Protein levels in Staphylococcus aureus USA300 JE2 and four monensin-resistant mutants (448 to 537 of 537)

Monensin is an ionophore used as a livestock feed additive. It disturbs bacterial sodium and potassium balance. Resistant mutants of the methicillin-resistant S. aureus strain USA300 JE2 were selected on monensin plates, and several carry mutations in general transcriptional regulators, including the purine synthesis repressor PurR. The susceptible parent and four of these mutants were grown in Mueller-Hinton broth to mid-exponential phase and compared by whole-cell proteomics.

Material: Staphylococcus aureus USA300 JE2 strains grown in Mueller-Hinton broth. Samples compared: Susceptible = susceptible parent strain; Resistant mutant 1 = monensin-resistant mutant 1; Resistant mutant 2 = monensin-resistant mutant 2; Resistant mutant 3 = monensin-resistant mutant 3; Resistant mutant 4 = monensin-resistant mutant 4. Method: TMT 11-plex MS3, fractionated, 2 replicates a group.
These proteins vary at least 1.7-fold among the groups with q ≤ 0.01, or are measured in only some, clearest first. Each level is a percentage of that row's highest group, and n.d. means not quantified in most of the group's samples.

| gene | protein | Susceptible | Resistant mutant 1 | Resistant mutant 2 | Resistant mutant 3 | Resistant mutant 4 |
| --- | --- | --- | --- | --- | --- | --- |
| carA | Carbamoyl-phosphate synthase small chain | 53 | 65 | 92 | 96 | 100 |
| SAOUHSC_02861 | Methylated-DNA--protein-cysteine methyltransferase | 60 | 96 | 67 | 100 | 57 |
| SAOUHSC_01724 | TPR_REGION domain-containing protein | 100 | 57 | 68 | 92 | 71 |
| isdA | Iron-regulated surface determinant protein A | 48 | 47 | 97 | 100 | 95 |
| SAOUHSC_00974 | Glycosyl transferase, group 1 | 68 | 77 | 55 | 100 | 53 |
| ezrA | Septation ring formation regulator EzrA | 100 | 79 | 81 | 56 | 77 |
| fda | Fructose-bisphosphate aldolase class 1 | 77 | 78 | 100 | 57 | 94 |
| esaA | Type VII secretion system accessory factor EsaA | 79 | 100 | 65 | 54 | 81 |
| SAOUHSC_00308 | Lipoate--protein ligase | 63 | 55 | 84 | 100 | 95 |
| SAOUHSC_00172 | Uncharacterized protein SAOUHSC_00172 | 90 | 100 | 68 | 54 | 88 |
| carB | Carbamoyl phosphate synthase large chain | 53 | 64 | 88 | 96 | 100 |
| SAOUHSC_02806 | Gluconate permease, putative | 42 | 73 | 100 | 56 | 73 |
| SAOUHSC_02909 | DHOdehase | 56 | 62 | 85 | 100 | 74 |
| SAOUHSC_01576 | Exonuclease family | 69 | 85 | 100 | 57 | 84 |
| SAOUHSC_01835 | HAD family hydrolase | 100 | 92 | 78 | 93 | 57 |
| SAOUHSC_01062 | UPF0358 protein SAOUHSC_01062 | 55 | 100 | 58 | 50 | 96 |
| SAOUHSC_02390 | Lytic regulatory protein, putative | 100 | 84 | 55 | 43 | 62 |
| rplT | Large ribosomal subunit protein bL20 | 47 | 41 | 79 | 64 | 100 |
| SAOUHSC_02733 | Membrane protein, putative | 90 | 67 | 56 | 100 | 79 |
| radA | DNA repair protein RadA | 100 | 78 | 57 | 64 | 77 |
| SAOUHSC_02876 | Aminotransferase | 100 | 66 | 56 | 87 | 61 |
| guaA | GMP synthase [glutamine-hydrolyzing] | 100 | 65 | 74 | 57 | 76 |
| SAOUHSC_01284 | Aminotransferase class I/II-fold pyridoxal phosphate-dependent enzyme | 58 | 62 | 75 | 100 | 75 |
| essC | Type VII secretion system protein EssC | 97 | 100 | 62 | 55 | 75 |
| SAOUHSC_02809 | Gluconate operon transcriptional repressor, putative | 68 | 92 | 100 | 46 | 66 |
| rplB | Large ribosomal subunit protein uL2 | 57 | 48 | 83 | 72 | 100 |
| SAOUHSC_01058 | GTP-binding protein TypA, putative | 57 | 73 | 74 | 100 | 84 |
| msrB | Peptide methionine sulfoxide reductase MsrB | 39 | 41 | 71 | 76 | 100 |
| SAOUHSC_00661 | Abhydrolase_3 domain-containing protein | 100 | 55 | 78 | 82 | 74 |
| SAOUHSC_01455 | Dynamin N-terminal domain-containing protein | 57 | 72 | 77 | 100 | 74 |
| isdI | Heme oxygenase (staphylobilin-producing) 2 | 52 | 66 | 72 | 100 | 64 |
| rnpA | Ribonuclease P protein component | 57 | 65 | 87 | 87 | 100 |
| SAOUHSC_02978 | Phage infection protein, putative | 69 | 57 | 84 | 65 | 100 |
| msrA2 | Peptide methionine sulfoxide reductase MsrA 2 | 53 | 56 | 87 | 86 | 100 |
| SAOUHSC_01264 | Uncharacterized protein | 95 | 100 | 74 | 49 | 83 |
| SAOUHSC_02401 | Uncharacterized protein | 58 | 100 | 55 | 98 | 50 |
| thyA | Thymidylate synthase | 100 | 64 | 58 | 92 | 57 |
| odhA | 2-oxoglutarate dehydrogenase E1 component | 79 | 100 | 81 | 54 | 59 |
| SAOUHSC_02430 | ABC transporter periplasmic binding protein, putative | 64 | 81 | 100 | 57 | 86 |
| SAOUHSC_00242 | HTH lacI-type domain-containing protein | 80 | 75 | 63 | 100 | 56 |
| SAOUHSC_01456 | PepSY domain-containing protein | 51 | 100 | 79 | 64 | 67 |
| SAOUHSC_00302 | Oxidored_FMN domain-containing protein | 61 | 56 | 65 | 100 | 63 |
| SAOUHSC_00617 | Uncharacterized protein | 100 | 65 | 51 | 80 | 57 |
| SAOUHSC_00376 | Phage protein | 100 | 65 | 56 | 69 | 65 |
| nfrA | NADPH-dependent oxidoreductase | 95 | 100 | 59 | 67 | 56 |
| SAOUHSC_02905 | DUF4176 domain-containing protein | 78 | 100 | 58 | 62 | 75 |
| pckA | Phosphoenolpyruvate carboxykinase (ATP) | 58 | 53 | 69 | 100 | 79 |
| SAOUHSC_00367 | L-cystine uptake protein TcyP | 99 | 96 | 87 | 55 | 100 |
| SAOUHSC_02831 | HAD family hydrolase | 59 | 83 | 100 | 53 | 62 |
| nagB | Glucosamine-6-phosphate deaminase | 57 | 69 | 100 | 83 | 85 |
| SAOUHSC_01874 | Rhodanese domain-containing protein | 94 | 100 | 63 | 63 | 54 |
| SAOUHSC_01025 | Uncharacterized protein | 100 | 85 | 60 | 72 | 56 |
| SAOUHSC_00250 | ABC-2 type transporter transmembrane domain-containing protein | 70 | 100 | 94 | 57 | 66 |
| SAOUHSC_00192 | Coagulase | 51 | 76 | 92 | 100 | 71 |
| spx | Global transcriptional regulator Spx | 100 | 67 | 68 | 52 | 68 |
| rplP | Large ribosomal subunit protein uL16 | 57 | 57 | 85 | 78 | 100 |
| SAOUHSC_00535 | Uncharacterized epimerase/dehydratase SAOUHSC_00535 | 57 | 82 | 100 | 64 | 77 |
| SAOUHSC_01051 | DUF4064 domain-containing protein | 100 | 53 | 48 | 46 | 50 |
| recU | Holliday junction resolvase RecU | 57 | 81 | 82 | 100 | 86 |
| sle1 | N-acetylmuramoyl-L-alanine amidase sle1 | 100 | 60 | 57 | 60 | 44 |
| fumC | Fumarate hydratase class II | 54 | 100 | 93 | 76 | 82 |
| SAOUHSC_01849 | Acetoin utilization protein AcuC | 54 | 100 | 60 | 71 | 69 |
| argG | Argininosuccinate synthase | 100 | 92 | 64 | 67 | 55 |
| SAOUHSC_00873 | NifU domain-containing protein | 100 | 87 | 83 | 56 | 78 |
| SAOUHSC_03045 | Cold shock protein CspA | 90 | 43 | 94 | 70 | 100 |
| proC | Pyrroline-5-carboxylate reductase | 100 | 64 | 66 | 54 | 60 |
| SAOUHSC_00854 | CNNM transmembrane domain-containing protein | 87 | 74 | 55 | 100 | 60 |
| SAOUHSC_02661 | PTS system sucrose-specific IIBC component, putative | 100 | 78 | 89 | 47 | 71 |
| SAOUHSC_00407 | Cytosolic protein | 78 | 100 | 67 | 57 | 68 |
| SAOUHSC_00168 | ABC transmembrane type-1 domain-containing protein | 95 | 81 | 88 | 55 | 100 |
| SAOUHSC_02704 | ZT_dimer domain-containing protein | 100 | 78 | 70 | 56 | 55 |
| SAOUHSC_02582 | Putative formate dehydrogenase SAOUHSC_02582 | 100 | 90 | 59 | 82 | 55 |
| secA2 | Protein translocase subunit SecA 2 | 100 | 72 | 50 | 49 | 55 |
| rpmB | Large ribosomal subunit protein bL28 | 55 | 56 | 85 | 73 | 100 |
| SAOUHSC_01602 | Transcriptional regulator, putative | 72 | 93 | 100 | 55 | 70 |
| ebpS | Elastin-binding protein EbpS | 100 | 78 | 55 | 65 | 54 |
| SAOUHSC_02057 | dUTP diphosphatase | 85 | 86 | 100 | 95 | 54 |
| SAOUHSC_02409 | Arginase | 58 | 100 | 88 | 81 | 75 |
| SAOUHSC_00762 | Undecaprenyl/decaprenyl-phosphate alpha-N-acetylglucosaminyl 1-phosphate transferase | 74 | 56 | 58 | 63 | 100 |
| trpD | Anthranilate phosphoribosyltransferase | 99 | 69 | 100 | 52 | 51 |
| lyrA | Lysostaphin resistance protein A | 100 | 52 | 61 | 77 | 66 |
| SAOUHSC_00330 | DUF1398 domain-containing protein | 100 | 59 | 62 | 52 | 70 |
| rpsL | Small ribosomal subunit protein uS12 | 62 | 56 | 86 | 77 | 100 |
| SAOUHSC_02619 | ABC transporter domain-containing protein | 80 | 100 | 71 | 56 | 57 |
| SAOUHSC_00025 | GRAM_POS_ANCHORING domain-containing protein | 72 | 92 | 80 | 57 | 100 |
| SAOUHSC_02425 | UPF0457 protein SAOUHSC_02425 | 60 | 87 | 100 | 54 | 75 |
| pyrE | Orotate phosphoribosyltransferase | 56 | 66 | 90 | 92 | 100 |
| SAOUHSC_01459 | DUF4889 domain-containing protein | 54 | 75 | 79 | 100 | 84 |
| thiE | Thiamine-phosphate synthase | 84 | 99 | 100 | 55 | 56 |
| SAOUHSC_00316 | Uncharacterized protein | 57 | 65 | 89 | 100 | 78 |